## Emiliania huxleyi whole-cell proteome across three doses of the bacterial quinolone HHQ

Cultures of the coccolithophore Emiliania huxleyi were exposed for 72 hours to 1, 10 or 100 nM of HHQ (2-heptyl-4-quinolone), with DMSO as the solvent control. HHQ is an alkylquinolone quorum-sensing signal made by bacteria, including the marine gamma-proteobacterium Pseudoalteromonas, and it can kill some phytoplankton species but not others. Whole cells were pelleted, lysed and digested for label-free shotgun proteomics to see how the alga's proteome responds as the dose rises.

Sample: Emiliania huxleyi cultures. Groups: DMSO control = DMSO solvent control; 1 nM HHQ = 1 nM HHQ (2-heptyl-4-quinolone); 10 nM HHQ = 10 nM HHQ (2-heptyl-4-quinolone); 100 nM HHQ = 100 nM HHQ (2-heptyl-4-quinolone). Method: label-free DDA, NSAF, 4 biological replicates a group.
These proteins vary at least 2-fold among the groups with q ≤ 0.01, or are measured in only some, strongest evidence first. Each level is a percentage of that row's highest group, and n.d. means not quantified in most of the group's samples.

* Polyketide synthase (PKS3) [R1EQS3] [DMSO control = 93, 1 nM HHQ = 100, 10 nM HHQ = 75, 100 nM HHQ = 10]
* AAA+ ATPase domain-containing protein (EMIHUDRAFT_442264) [R1D7M8] [DMSO control = 20, 1 nM HHQ = 23, 10 nM HHQ = 15, 100 nM HHQ = 100]
* Band 7 domain-containing protein (EMIHUDRAFT_436140) [R1DW75] [DMSO control = 22, 1 nM HHQ = 24, 10 nM HHQ = 51, 100 nM HHQ = 100]
* 3-hydroxyisobutyrate dehydrogenase (EMIHUDRAFT_438754) [R1B8U5] [DMSO control = n.d., 1 nM HHQ = 9, 10 nM HHQ = 19, 100 nM HHQ = 100]
* Uncharacterized protein (EMIHUDRAFT_437431) [R1BQ03] [DMSO control = 16, 1 nM HHQ = 16, 10 nM HHQ = 50, 100 nM HHQ = 100]
* Heat shock protein Hsp70, ER (EMIHUDRAFT_66708) [R1DSW3] [DMSO control = 22, 1 nM HHQ = 21, 10 nM HHQ = 22, 100 nM HHQ = 100]
* Heat shock protein Hsp70 (EMIHUDRAFT_214671) [R1BNT5] [DMSO control = 23, 1 nM HHQ = 22, 10 nM HHQ = 23, 100 nM HHQ = 100]
* Putative phosphoenolpyruvate carboxykinase (PEPCK_1) [R1EG52] [DMSO control = 13, 1 nM HHQ = 17, 10 nM HHQ = 9, 100 nM HHQ = 100]
* Myosin motor domain-containing protein (EMIHUDRAFT_450146) [R1CVN4] [DMSO control = 60, 1 nM HHQ = 100, 10 nM HHQ = 68, 100 nM HHQ = 12]
* Myosin motor domain-containing protein (EMIHUDRAFT_426799) [R1D554] [DMSO control = 80, 1 nM HHQ = 100, 10 nM HHQ = 82, 100 nM HHQ = 14]
* Uncharacterized protein (EMIHUDRAFT_357028) [R1BV48] [DMSO control = 16, 1 nM HHQ = 27, 10 nM HHQ = 27, 100 nM HHQ = 100]
* Glutamyl-tRNA reductase (EMIHUDRAFT_462917) [R1F9X5] [DMSO control = 85, 1 nM HHQ = 100, 10 nM HHQ = 81, 100 nM HHQ = 26]
* Long-chain specific acyl-CoA dehydrogenase (EMIHUDRAFT_435778) [R1CF07] [DMSO control = 16, 1 nM HHQ = 13, 10 nM HHQ = 24, 100 nM HHQ = 100]
* Peptidase C1A papain C-terminal domain-containing protein (EMIHUDRAFT_99665) [R1D1L3] [DMSO control = 27, 1 nM HHQ = 16, 10 nM HHQ = 21, 100 nM HHQ = 100]
* Sulfotransferase domain-containing protein (EMIHUDRAFT_208364) [R1CDM4] [DMSO control = 29, 1 nM HHQ = 28, 10 nM HHQ = 30, 100 nM HHQ = 100]
* Ribonucleotide reductase large subunit C-terminal domain-containing protein (EMIHUDRAFT_212824) [R1DQP1] [DMSO control = n.d., 1 nM HHQ = 14, 10 nM HHQ = 56, 100 nM HHQ = 100]
* Diphthine--ammonia ligase (EMIHUDRAFT_118474) [R1DT35] [DMSO control = 30, 1 nM HHQ = 24, 10 nM HHQ = 30, 100 nM HHQ = 100]
* SHSP domain-containing protein (EMIHUDRAFT_432247) [R1C647] [DMSO control = 20, 1 nM HHQ = 13, 10 nM HHQ = 31, 100 nM HHQ = 100]
* Peptidase C1A papain C-terminal domain-containing protein (EMIHUDRAFT_355058) [R1CDI4] [DMSO control = 25, 1 nM HHQ = 25, 10 nM HHQ = 26, 100 nM HHQ = 100]
* Putative sphingosine kinase 1 (SPK1) [R1FSA2] [DMSO control = 31, 1 nM HHQ = 16, 10 nM HHQ = 24, 100 nM HHQ = 100]
* Uncharacterized protein (EMIHUDRAFT_437026) [R1DSS1] [DMSO control = 22, 1 nM HHQ = 20, 10 nM HHQ = 41, 100 nM HHQ = 100]
* Proliferation-associated protein 2G4 (EMIHUDRAFT_433309) [R1E112] [DMSO control = 100, 1 nM HHQ = 97, 10 nM HHQ = 95, 100 nM HHQ = 30]
* Cysteine synthase (EMIHUDRAFT_442172) [R1F849] [DMSO control = 32, 1 nM HHQ = 26, 10 nM HHQ = 16, 100 nM HHQ = 100]
* Isocitrate lyase (ICL1) [R1C144] [DMSO control = 40, 1 nM HHQ = 37, 10 nM HHQ = 46, 100 nM HHQ = 100]
* Lon protease homolog (EMIHUDRAFT_424835) [R1EEI4] [DMSO control = 20, 1 nM HHQ = 28, 10 nM HHQ = 33, 100 nM HHQ = 100]
* BTB domain-containing protein (EMIHUDRAFT_312703) [R1B3W5] [DMSO control = 26, 1 nM HHQ = 25, 10 nM HHQ = 24, 100 nM HHQ = 100]
* Aconitate hydratase (EMIHUDRAFT_452597) [R1DPH4] [DMSO control = 32, 1 nM HHQ = 36, 10 nM HHQ = 45, 100 nM HHQ = 100]
* HMG box domain-containing protein (EMIHUDRAFT_434306) [R1F6L6] [DMSO control = 89, 1 nM HHQ = 100, 10 nM HHQ = 81, 100 nM HHQ = 34]
* Superoxide dismutase (EMIHUDRAFT_433456) [R1FVA6] [DMSO control = 29, 1 nM HHQ = 28, 10 nM HHQ = 42, 100 nM HHQ = 100]
* Methyltransferase (EMIHUDRAFT_368369) [R1EHL3] [DMSO control = 35, 1 nM HHQ = 26, 10 nM HHQ = 62, 100 nM HHQ = 100]
* Myb-like domain-containing protein (EMIHUDRAFT_245960) [R1DWR7] [DMSO control = 100, 1 nM HHQ = 88, 10 nM HHQ = 94, 100 nM HHQ = 24]
* Uncharacterized protein (EMIHUDRAFT_416064) [R1C5M5] [DMSO control = 47, 1 nM HHQ = 28, 10 nM HHQ = 60, 100 nM HHQ = 100]
* Uncharacterized protein (EMIHUDRAFT_447079) [R1F545] [DMSO control = 79, 1 nM HHQ = 100, 10 nM HHQ = 98, 100 nM HHQ = 29]
* Enoyl-CoA hydratase (ECH1) [R1DW88] [DMSO control = 26, 1 nM HHQ = 38, 10 nM HHQ = 40, 100 nM HHQ = 100]
* Uncharacterized protein (EMIHUDRAFT_449516) [R1FFP7] [DMSO control = 27, 1 nM HHQ = 36, 10 nM HHQ = 72, 100 nM HHQ = 100]
* Ubiquinol oxidase (EMIHUDRAFT_462437) [R1FIP1] [DMSO control = 60, 1 nM HHQ = 100, 10 nM HHQ = 71, 100 nM HHQ = 24]
* Uncharacterized protein (EMIHUDRAFT_456273) [R1D9F1] [DMSO control = 52, 1 nM HHQ = 30, 10 nM HHQ = 53, 100 nM HHQ = 100]
* asparagine synthase (glutamine-hydrolyzing) (EMIHUDRAFT_72853) [R1D1D5] [DMSO control = 100, 1 nM HHQ = 95, 10 nM HHQ = 76, 100 nM HHQ = 33]
* Uncharacterized protein (EMIHUDRAFT_435150) [R1CRU1] [DMSO control = 34, 1 nM HHQ = 33, 10 nM HHQ = 62, 100 nM HHQ = 100]
* Fungal lipase-type domain-containing protein (EMIHUDRAFT_436974) [R1BWH0] [DMSO control = 100, 1 nM HHQ = 73, 10 nM HHQ = 75, 100 nM HHQ = 25]
* Mitochondrial proton/calcium exchanger protein (EMIHUDRAFT_444486) [R1CFX0] [DMSO control = 27, 1 nM HHQ = 33, 10 nM HHQ = 35, 100 nM HHQ = 100]
* Alpha-galactosidase (EMIHUDRAFT_433441) [R1G1A5] [DMSO control = 29, 1 nM HHQ = 29, 10 nM HHQ = 39, 100 nM HHQ = 100]
* Uncharacterized protein (EMIHUDRAFT_444897) [R1C9J3] [DMSO control = 35, 1 nM HHQ = 33, 10 nM HHQ = 58, 100 nM HHQ = 100]
* NADH-cytochrome B5 reductase (EMIHUDRAFT_62759) [R1G0S4] [DMSO control = 100, 1 nM HHQ = 86, 10 nM HHQ = 78, 100 nM HHQ = 33]
* Peptidase C1A papain C-terminal domain-containing protein (EMIHUDRAFT_446652) [R1D6W9] [DMSO control = 42, 1 nM HHQ = 46, 10 nM HHQ = 52, 100 nM HHQ = 100]
* Uncharacterized protein (EMIHUDRAFT_434191) [R1DZC4] [DMSO control = 73, 1 nM HHQ = 100, 10 nM HHQ = 69, 100 nM HHQ = 29]
* Uncharacterized protein (EMIHUDRAFT_444481) [R1EKF1] [DMSO control = 93, 1 nM HHQ = 100, 10 nM HHQ = 71, 100 nM HHQ = 44]
* Amino acid transporter transmembrane domain-containing protein (EMIHUDRAFT_460946) [R1G0S3] [DMSO control = 95, 1 nM HHQ = 100, 10 nM HHQ = 72, 100 nM HHQ = 30]
* Peptidyl-prolyl cis-trans isomerase (EMIHUDRAFT_205459) [R1EID3] [DMSO control = 85, 1 nM HHQ = 100, 10 nM HHQ = 79, 100 nM HHQ = 38]
* VWFA domain-containing protein (EMIHUDRAFT_434239) [R1DBA7] [DMSO control = 45, 1 nM HHQ = 51, 10 nM HHQ = 80, 100 nM HHQ = 100]
* Uncharacterized protein (EMIHUDRAFT_439489) [R1DZL9] [DMSO control = 32, 1 nM HHQ = 35, 10 nM HHQ = 59, 100 nM HHQ = 100]
* Peptidase C1A papain C-terminal domain-containing protein (EMIHUDRAFT_464692) [R1DS37] [DMSO control = 59, 1 nM HHQ = 44, 10 nM HHQ = 32, 100 nM HHQ = 100]
* Uncharacterized protein (EMIHUDRAFT_441108) [R1DHP2] [DMSO control = 34, 1 nM HHQ = 32, 10 nM HHQ = 34, 100 nM HHQ = 100]
* ShKT domain-containing protein (EMIHUDRAFT_443662) [R1CRQ4] [DMSO control = 66, 1 nM HHQ = 100, 10 nM HHQ = 67, 100 nM HHQ = 37]
* Uncharacterized protein (EMIHUDRAFT_467805) [R1FJD6] [DMSO control = 89, 1 nM HHQ = 100, 10 nM HHQ = 91, 100 nM HHQ = 40]
* Peroxiredoxin-like protein (EMIHUDRAFT_201102) [R1FTL5] [DMSO control = 41, 1 nM HHQ = 42, 10 nM HHQ = 90, 100 nM HHQ = 100]
* Uncharacterized protein (EMIHUDRAFT_240920) [R1EFP6] [DMSO control = 40, 1 nM HHQ = 35, 10 nM HHQ = 37, 100 nM HHQ = 100]
* Helicase C-terminal domain-containing protein (A0A0D3K8U5) [DMSO control = 85, 1 nM HHQ = 72, 10 nM HHQ = 100, 100 nM HHQ = 34]
* Phosphomannomutase (EMIHUDRAFT_414472) [R1EQA6] [DMSO control = 35, 1 nM HHQ = 53, 10 nM HHQ = 65, 100 nM HHQ = 100]
* Carbamoyl phosphate synthetase (CPS1) [R1EDI0] [DMSO control = 48, 1 nM HHQ = 45, 10 nM HHQ = 85, 100 nM HHQ = 100]
* Long-chain specific acyl-CoA dehydrogenase (EMIHUDRAFT_437926) [R1BL63] [DMSO control = 48, 1 nM HHQ = 39, 10 nM HHQ = 45, 100 nM HHQ = 100]
* Uncharacterized protein (EMIHUDRAFT_235206) [R1F4D6] [DMSO control = 89, 1 nM HHQ = 100, 10 nM HHQ = 94, 100 nM HHQ = 38]
* Glutamate synthase (EMIHUDRAFT_449382) [R1DCS1] [DMSO control = n.d., 1 nM HHQ = n.d., 10 nM HHQ = 41, 100 nM HHQ = 100]
* 40S ribosomal protein S6 (EMIHUDRAFT_354741) [R1CHH6] [DMSO control = 91, 1 nM HHQ = 90, 10 nM HHQ = 100, 100 nM HHQ = 42]
* STI1 domain-containing protein (EMIHUDRAFT_309752) [R1EU39] [DMSO control = 49, 1 nM HHQ = 50, 10 nM HHQ = 51, 100 nM HHQ = 100]
* Succinate dehydrogenase [ubiquinone] iron-sulfur subunit, mitochondrial (EMIHUDRAFT_415062) [R1F8P8] [DMSO control = 45, 1 nM HHQ = 51, 10 nM HHQ = 60, 100 nM HHQ = 100]
* RRM domain-containing protein (EMIHUDRAFT_419394) [R1C7Q5] [DMSO control = 100, 1 nM HHQ = 100, 10 nM HHQ = 96, 100 nM HHQ = 50]
* ABC1 atypical kinase-like domain-containing protein (EMIHUDRAFT_467752) [R1F471] [DMSO control = 93, 1 nM HHQ = 100, 10 nM HHQ = 97, 100 nM HHQ = 50]
* Malate dehydrogenase (EMIHUDRAFT_448597) [R1B7T2] [DMSO control = 52, 1 nM HHQ = 48, 10 nM HHQ = 63, 100 nM HHQ = 100]
* Uncharacterized protein (EMIHUDRAFT_450657) [R1EBL1] [DMSO control = 100, 1 nM HHQ = 100, 10 nM HHQ = 89, 100 nM HHQ = 50]
* HIT domain-containing protein (EMIHUDRAFT_61926) [R1E152] [DMSO control = 54, 1 nM HHQ = 100, 10 nM HHQ = 50, 100 nM HHQ = 100]
* 40S ribosomal protein S3a (EMIHUDRAFT_438398) [R1BFR6] [DMSO control = 90, 1 nM HHQ = 91, 10 nM HHQ = 100, 100 nM HHQ = 49]
* UTP--glucose-1-phosphate uridylyltransferase (EMIHUDRAFT_426881) [R1F553] [DMSO control = 49, 1 nM HHQ = 57, 10 nM HHQ = 70, 100 nM HHQ = 100]

Most of the proteins that vary peak at 100 nM. They include chaperones (cytosolic and ER Hsp70, a small heat shock protein), Lon protease and superoxide dismutase, alongside isocitrate lyase, phosphoenolpyruvate carboxykinase and long-chain acyl-CoA dehydrogenase, a mix that points to protein-folding stress and a shift toward fatty-acid breakdown, the glyoxylate cycle and gluconeogenesis. A polyketide synthase, two myosins and glutamyl-tRNA reductase, the first committed enzyme of tetrapyrrole synthesis, are lower at that dose.